== Protein profiles across brain, testis and spermatozoa of adult male European perch (1 to 171 of 685) ==

Mature male European perch (Perca fluviatilis) from a hatchery were sampled during the spawning season. Sperm was collected by stripping, and the fish were then killed and their brain and one testis dissected. Each material was freeze-dried and analysed by label-free data-independent mass spectrometry. The study set out to ask whether fish sperm carries neurotransmitter signalling machinery like that of the nervous system.

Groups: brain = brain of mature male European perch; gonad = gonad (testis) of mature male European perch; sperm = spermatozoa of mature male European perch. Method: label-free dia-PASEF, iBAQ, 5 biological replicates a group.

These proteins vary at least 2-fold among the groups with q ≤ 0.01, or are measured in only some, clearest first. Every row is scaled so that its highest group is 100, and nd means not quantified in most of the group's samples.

Transgelin (A0A6A5FGZ3): brain = <1, gonad = 100, sperm = <1; Fatty acid-binding protein, brain (A0A6A5DSZ6): brain = 100, gonad = <1, sperm = <1; creatine kinase (EPR50_G00192730): brain = 100, gonad = <1, sperm = <1; Uncharacterized protein (PFLUV_G00126930): brain = <1, gonad = 19, sperm = 100; Tyrosine specific protein phosphatases domain-containing protein (A0A484D4Q1): brain = <1, gonad = 2, sperm = 100; Glutamine synthetase (A0A6A5EZL3): brain = 100, gonad = <1, sperm = <1; Calponin (PFLUV_G00171950): brain = <1, gonad = 100, sperm = <1; Amidohydrolase-related domain-containing protein (A0A484CMU1): brain = 100, gonad = <1, sperm = <1; Importin N-terminal domain-containing protein (A0A484C130): brain = <1, gonad = 2, sperm = 100; IF rod domain-containing protein (A0A6A5END0): brain = 2, gonad = 100, sperm = <1; Myelin basic protein (A0A6A5FD66): brain = 100, gonad = <1, sperm = <1; Amidohydrolase-related domain-containing protein (A0A6A5FNZ4): brain = 100, gonad = <1, sperm = <1; Thymosin beta (A0A6A5DWS0): brain = 87, gonad = 100, sperm = <1; Axonemal dynein light intermediate polypeptide 1 (A0A6A5F4K3): brain = <1, gonad = 6, sperm = 100; Uncharacterized protein (A0A484DJ06): brain = 100, gonad = 7, sperm = <1; phosphopyruvate hydratase (A0A6A5F0G6): brain = 100, gonad = <1, sperm = <1; EF-hand domain-containing family member C2 (A0A6A5EXB7): brain = <1, gonad = 5, sperm = 100; PDZ domain-containing protein (PFLUV_G00123900): brain = 1, gonad = 100, sperm = <1; Ig-like domain-containing protein (A0A6A5FBL2): brain = 100, gonad = <1, sperm = <1; IF rod domain-containing protein (EPR50_G00013560): brain = <1, gonad = 100, sperm = 1; Peptidyl-prolyl cis-trans isomerase (A0A6A5EAS3): brain = 100, gonad = 14, sperm = <1; Uncharacterized protein (A0A6A5FED3): brain = 100, gonad = 1, sperm = <1; Gamma-synuclein (A0A6A5DPX3): brain = 100, gonad = <1, sperm = <1; Fatty acid-binding protein, brain (A0A6A5EF66): brain = 100, gonad = 16, sperm = <1; Creatine kinase U-type, mitochondrial (A0A484D3T9): brain = 100, gonad = <1, sperm = 5; UPAR/Ly6 domain-containing protein (A0A484BY67): brain = 100, gonad = <1, sperm = <1; Neurofilament medium polypeptide (A0A6A5ETD4): brain = 100, gonad = <1, sperm = 1.
Syntaxin-1B (A0A484CJB2): brain = 100, gonad = <1, sperm = <1; Cilia- and flagella-associated protein 45 (A0A6A5FH62): brain = <1, gonad = 20, sperm = 100; IF rod domain-containing protein (A0A6A5FNV2): brain = <1, gonad = 100, sperm = <1; NACHT domain-containing protein (PFLUV_G00172040): brain = 1, gonad = <1, sperm = 100; Complexin-1 (A0A6A5F0J0): brain = 100, gonad = 3, sperm = <1; Armadillo repeat-containing domain-containing protein (A0A6A5E9P8): brain = 1, gonad = 2, sperm = 100; Calpastatin (PFLUV_G00041060): brain = 14, gonad = 100, sperm = <1; Dihydropyrimidinase-related protein 2 (PFLUV_G00076870): brain = 100, gonad = 2, sperm = 1; Ribose-phosphate pyrophosphokinase N-terminal domain-containing protein (A0A484CF76): brain = <1, gonad = 6, sperm = 100; Nucleoside diphosphate kinase homolog 7 (A0A6A5FDE5): brain = <1, gonad = 2, sperm = 100; Amidohydrolase-related domain-containing protein (PFLUV_G00199360): brain = 100, gonad = <1, sperm = 3; Alkaline phosphatase (PFLUV_G00048360): brain = 3, gonad = 100, sperm = <1; Cilia- and flagella-associated protein 53 (A0A484CMM5): brain = <1, gonad = 13, sperm = 100; N-acetylneuraminate lyase (A0A6A5F634): brain = 1, gonad = 100, sperm = 1; c-Myc-binding protein (PFLUV_G00159050): brain = <1, gonad = 12, sperm = 100; PLD phosphodiesterase domain-containing protein (PFLUV_G00117360): brain = <1, gonad = 16, sperm = 100; IF rod domain-containing protein (PFLUV_G00197310): brain = 1, gonad = 7, sperm = 100; 5-hydroxyisourate hydrolase (A0A6A5EBB5): brain = <1, gonad = 100, sperm = 1; MSP domain-containing protein (A0A6A5FCZ4): brain = <1, gonad = 2, sperm = 100; K Homology domain-containing protein (A0A6A5F4W8): brain = 66, gonad = 100, sperm = 1; Meiosis-specific nuclear structural protein 1 (PFLUV_G00032660): brain = <1, gonad = 4, sperm = 100; Glutamate receptor (PFLUV_G00063270): brain = 100, gonad = 4, sperm = 1; Calponin-homology (CH) domain-containing protein (EPR50_G00081000): brain = <1, gonad = 100, sperm = <1; IF rod domain-containing protein (A0A6A5F023): brain = 100, gonad = 2, sperm = <1; Triosephosphate isomerase (A0A6A5F1U5): brain = 100, gonad = 1, sperm = 8; RIB43A-like with coiled-coils protein 1 (PFLUV_G00058900): brain = <1, gonad = 12, sperm = 100; Brevican (EPR50_G00059240): brain = 100, gonad = 3, sperm = 1.
Protein S100 (A0A6A5F0S2): brain = 12, gonad = 100, sperm = <1; Synaptotagmin (A0A6A5FGR2): brain = 100, gonad = 1, sperm = <1; EF-hand domain-containing protein (A0A6A5F8Q0): brain = 2, gonad = 5, sperm = 100; RIB43A-like with coiled-coils protein 2 (A0A6A5FFZ5): brain = <1, gonad = 8, sperm = 100; SH3 domain-containing protein (A0A6A5EN96): brain = 100, gonad = 2, sperm = 3; RRM domain-containing protein (A0A6A5FKW7): brain = 94, gonad = 100, sperm = 3; V-type proton ATPase subunit G (EPR50_G00173810): brain = 100, gonad = 8, sperm = <1; H15 domain-containing protein (PFLUV_G00050990): brain = 1, gonad = 48, sperm = 100; Calponin-homology (CH) domain-containing protein (A0A6A5EF40): brain = 2, gonad = 100, sperm = nd; Dynein light chain 1, axonemal (A0A6A5E8T3): brain = <1, gonad = 5, sperm = 100; Sodium/potassium-transporting ATPase subunit alpha (A0A6A5EDI9): brain = 100, gonad = <1, sperm = 12; Multifunctional fusion protein (A0A6A5EBS5): brain = 100, gonad = 1, sperm = 1; V-SNARE coiled-coil homology domain-containing protein (A0A6A5F803): brain = 100, gonad = 1, sperm = nd; Breast carcinoma-amplified sequence 1 (PFLUV_G00053820): brain = 100, gonad = 2, sperm = <1; IF rod domain-containing protein (A0A6A5DTD7): brain = 8, gonad = 100, sperm = 2; SH3 domain-containing protein (A0A6A5EJB3): brain = 100, gonad = 4, sperm = 3; IF rod domain-containing protein (A0A6A5EMY5): brain = 100, gonad = 2, sperm = 1; Ubiquitin carboxyl-terminal hydrolase (A0A6A5FS16): brain = 2, gonad = 2, sperm = 100; Pyridoxal kinase (EPR50_G00119880): brain = 100, gonad = 4, sperm = <1; Uncharacterized protein (A0A6A5EDS0): brain = 100, gonad = <1, sperm = <1; Reticulon (A0A6A5DR86): brain = 100, gonad = 10, sperm = 2; Aconitate hydratase, mitochondrial (A0A6A5DWR1): brain = 57, gonad = 2, sperm = 100; Translin (A0A6A5EKP7): brain = 2, gonad = 3, sperm = 100; H(+)-transporting two-sector ATPase (A0A6A5E4D0): brain = 100, gonad = 4, sperm = 2; Ribose-phosphate pyrophosphokinase N-terminal domain-containing protein (A0A6A5DMZ9): brain = 3, gonad = 10, sperm = 100; Aldehyde dehydrogenase domain-containing protein (A0A6A5E4H5): brain = 2, gonad = 3, sperm = 100; FERM domain-containing protein (A0A484CCW0): brain = 6, gonad = 100, sperm = 2.
Eukaryotic translation initiation factor 5A (A0A484CDB6): brain = 100, gonad = 51, sperm = 2; SH3 domain-containing protein (A0A6A5EMF7): brain = 100, gonad = 28, sperm = 2; Outer dynein arm-docking complex subunit 4 (A0A6A5EZ27): brain = <1, gonad = 9, sperm = 100; creatine kinase (PFLUV_G00218300): brain = 100, gonad = <1, sperm = 32; Histidine kinase/HSP90-like ATPase domain-containing protein (A0A484CAQ6): brain = 2, gonad = 3, sperm = 100; Fructose-bisphosphate aldolase (PFLUV_G00191890): brain = 100, gonad = 1, sperm = 2; S100/CaBP-9k-type calcium binding subdomain domain-containing protein (A0A6A5E1V0): brain = 100, gonad = 5, sperm = 2; Lipocalin/cytosolic fatty-acid binding domain-containing protein (PFLUV_G00165290): brain = 100, gonad = nd, sperm = <1; Uncharacterized protein (PFLUV_G00260600): brain = 3, gonad = 3, sperm = 100; RuvB-like helicase (A0A484CM73): brain = 3, gonad = 2, sperm = 100; Cytochrome b5 heme-binding domain-containing protein (A0A6A5EKA8): brain = 1, gonad = 5, sperm = 100; Septin (A0A484CPH1): brain = 43, gonad = 100, sperm = 2; Radial spoke head component 4A (A0A6A5FA03): brain = 2, gonad = 5, sperm = 100; Uncharacterized protein (A0A6A5F0T3): brain = 1, gonad = 17, sperm = 100; ENTH domain-containing protein (A0A6A5EZD7): brain = 100, gonad = nd, sperm = 2; Coiled-coil domain-containing protein 39 (EPR50_G00128410): brain = 2, gonad = 5, sperm = 100; Sperm-associated antigen 17 (PFLUV_G00164760): brain = 2, gonad = 4, sperm = 100; LIM zinc-binding domain-containing protein (A0A6A5FIL6): brain = 31, gonad = 100, sperm = 2; Syntaxin-7 (A0A6A5EKM0): brain = <1, gonad = 100, sperm = 6; acetyl-CoA C-acetyltransferase (A0A6A5E8C8): brain = 99, gonad = 2, sperm = 100; Ig-like domain-containing protein (PFLUV_G00196430): brain = 100, gonad = 2, sperm = 5; Uncharacterized protein (PFLUV_G00213740): brain = 2, gonad = 18, sperm = 100; CARD domain-containing protein (PFLUV_G00088780): brain = 21, gonad = 100, sperm = 2; DUF4795 domain-containing protein (PFLUV_G00181720): brain = 2, gonad = 34, sperm = 100; Tropomyosin alpha-1 chain (A0A6A5EX32): brain = 3, gonad = 100, sperm = 2; Synapsin IIb (A0A6A5FLM4): brain = 100, gonad = 2, sperm = nd; AAA+ ATPase domain-containing protein (A0A6A5FNY6): brain = 2, gonad = 3, sperm = 100.
C2 domain-containing protein (A0A6A5FPN0): brain = 100, gonad = 2, sperm = nd; Cyclic nucleotide-binding domain-containing protein (PFLUV_G00242940): brain = 2, gonad = 12, sperm = 100; Choline transporter-like protein (PFLUV_G00111540): brain = 2, gonad = 5, sperm = 100; BTB domain-containing protein (A0A6A5E582): brain = 2, gonad = 3, sperm = 100; Ig-like domain-containing protein (A0A484DHZ2): brain = 100, gonad = nd, sperm = 2; Integrase catalytic domain-containing protein (A0A6A5EMG3): brain = 2, gonad = 2, sperm = 100; Uncharacterized protein (PFLUV_G00186070): brain = nd, gonad = 100, sperm = 2; Peptidase M20 dimerisation domain-containing protein (A0A6A5F8B4): brain = 100, gonad = 2, sperm = 10; Heat shock cognate 70 (PFLUV_G00023950): brain = 3, gonad = 5, sperm = 100; DM10 domain-containing protein (PFLUV_G00273430): brain = 3, gonad = 2, sperm = 100; Tektin (PFLUV_G00158980): brain = 2, gonad = 2, sperm = 100; Tubulin alpha chain (A0A6A5ECM3): brain = 2, gonad = 3, sperm = 100; Protein dpy-30 homolog (PFLUV_G00240730): brain = 2, gonad = 12, sperm = 100; NAD-capped RNA hydrolase NUDT12 (A0A6A5FDA5): brain = 3, gonad = 12, sperm = 100; Multifunctional fusion protein (A0A6A5FAW1): brain = 100, gonad = 3, sperm = 2; RRM domain-containing protein (EPR50_G00081970): brain = 39, gonad = 100, sperm = 2; Tropomodulin (A0A6A5FNF6): brain = 100, gonad = 7, sperm = 3; Vta1/callose synthase N-terminal domain-containing protein (A0A6A5EDE1): brain = 2, gonad = 32, sperm = 100; Agrin (EPR50_G00079800): brain = 7, gonad = 100, sperm = 3; PARK2 co-regulated (A0A484CB96): brain = 3, gonad = 7, sperm = 100; ENTH domain-containing protein (A0A6A5DSI2): brain = 100, gonad = 3, sperm = nd; Synapsin-1 (A0A484DAT1): brain = 100, gonad = 1, sperm = 3; Ig-like domain-containing protein (PFLUV_G00170680): brain = 100, gonad = 45, sperm = 2; Microtubule-associated protein (A0A6A5EM51): brain = 100, gonad = nd, sperm = 3; Nucleoporin Nup133/Nup155-like N-terminal domain-containing protein (A0A6A5DTT8): brain = 2, gonad = 6, sperm = 100; peptidylprolyl isomerase (A0A6A5EBS0): brain = 3, gonad = 4, sperm = 100; Adenylate kinase isoenzyme 1 (A0A6A5ETY1): brain = 3, gonad = 8, sperm = 100.
A kinase-anchoring proteins AKAP-5 and AKAP-12 calmodulin (CaM)-binding domain-containing protein (A0A6A5E7N4): brain = 62, gonad = 100, sperm = 4; Protein phosphatase 1 regulatory subunit (PFLUV_G00262990): brain = 5, gonad = 100, sperm = 2; DUF4200 domain-containing protein (A0A6A5EIH7): brain = 3, gonad = 5, sperm = 100; LTD domain-containing protein (PFLUV_G00028160): brain = 3, gonad = 22, sperm = 100; Uncharacterized protein (PFLUV_G00010270): brain = 3, gonad = 100, sperm = 2; Scavenger receptor class B member 2 (A0A6A5EP85): brain = 6, gonad = 100, sperm = 2; Radial spoke head protein 9 homolog (A0A484C8P7): brain = 3, gonad = 14, sperm = 100; ACB domain-containing protein (PFLUV_G00084810): brain = 100, gonad = 97, sperm = 2; heme oxygenase (biliverdin-producing) (PFLUV_G00176820): brain = 4, gonad = 8, sperm = 100; Uncharacterized protein (A0A6A5FHP8): brain = 100, gonad = 21, sperm = 3; Protein Z, vitamin K-dependent plasma glycoprotein a (A0A6A5EKN7): brain = 100, gonad = nd, sperm = 2; RRM domain-containing protein (A0A484CL35): brain = 47, gonad = 100, sperm = 3; F5/8 type C domain-containing protein (EPR50_G00104900): brain = 2, gonad = 8, sperm = 100; Uncharacterized protein (A0A6A5EP56): brain = 100, gonad = 2, sperm = 6; Succinate-semialdehyde dehydrogenase (A0A6A5FCJ5): brain = 100, gonad = 10, sperm = 2; Ig-like domain-containing protein (A0A6A5E957): brain = 100, gonad = 3, sperm = 4; Syntaxin-binding protein 1 (A0A6A5ET57): brain = 100, gonad = nd, sperm = 2; Xaa-Pro aminopeptidase 1 (A0A6A5FPZ6): brain = 5, gonad = 6, sperm = 100; Branched-chain-amino-acid aminotransferase (A0A6A5ELM4): brain = 11, gonad = 3, sperm = 100; Cellular retinoic acid-binding protein 1 (A0A6A5F7X0): brain = 100, gonad = 5, sperm = 2; Guanine nucleotide-binding protein G(I)/G(S)/G(T) subunit beta-1 (A0A6A5FLJ0): brain = 100, gonad = 3, sperm = 2; Gamma-soluble NSF attachment protein (A0A6A5F7B6): brain = 100, gonad = 4, sperm = 4; T-complex protein 1 subunit zeta (A0A6A5DUZ7): brain = 36, gonad = 4, sperm = 100; Short/branched chain specific acyl-CoA dehydrogenase, mitochondrial (A0A6A5E682): brain = 100, gonad = 4, sperm = 46; Coronin (A0A484CMQ6): brain = 5, gonad = 100, sperm = nd; glutathione transferase (A0A6A5EMU7): brain = 4, gonad = 3, sperm = 100; Coiled-coil domain-containing protein 151 (A0A6A5EHJ6): brain = 2, gonad = 4, sperm = 100.
Neuroendocrine protein 7B2 (A0A6A5E371): brain = 100, gonad = 2, sperm = 5; 6-phosphogluconolactonase (A0A6A5EYP0): brain = 5, gonad = 4, sperm = 100; Uncharacterized protein (PFLUV_G00159390): brain = 100, gonad = 3, sperm = 4; Peptidyl-prolyl cis-trans isomerase (A0A7G9ISA4): brain = 100, gonad = 5, sperm = 3; EF-hand domain-containing protein (A0A6A5F562): brain = 2, gonad = 100, sperm = 3; Metavinculin (A0A6A5E0N7): brain = 14, gonad = 100, sperm = 2; GTP-binding nuclear protein Ran (A0A6A5F7E5): brain = 2, gonad = 22, sperm = 100; Lamin B2 (PFLUV_G00114150): brain = 4, gonad = 13, sperm = 100; Dynactin subunit 2 (A0A6A5FIE0): brain = 100, gonad = 30, sperm = 3.

Brain-restricted proteins include brain-type fatty acid-binding protein, glutamine synthetase, myelin basic protein, neurofilament medium chain, syntaxin-1B and gamma-synuclein, which mark astrocytes, myelinating glia and neurons. The proteins peaking in sperm are largely flagellar, such as axonemal dynein light intermediate chain, cilia- and flagella-associated protein 45 and EF-hand domain-containing family member C2. The testis is marked by transgelin and calponin, contractile proteins typical of smooth muscle-like cells such as the peritubular myoid cells around the seminiferous tubules, and it was sampled after the sperm had been stripped.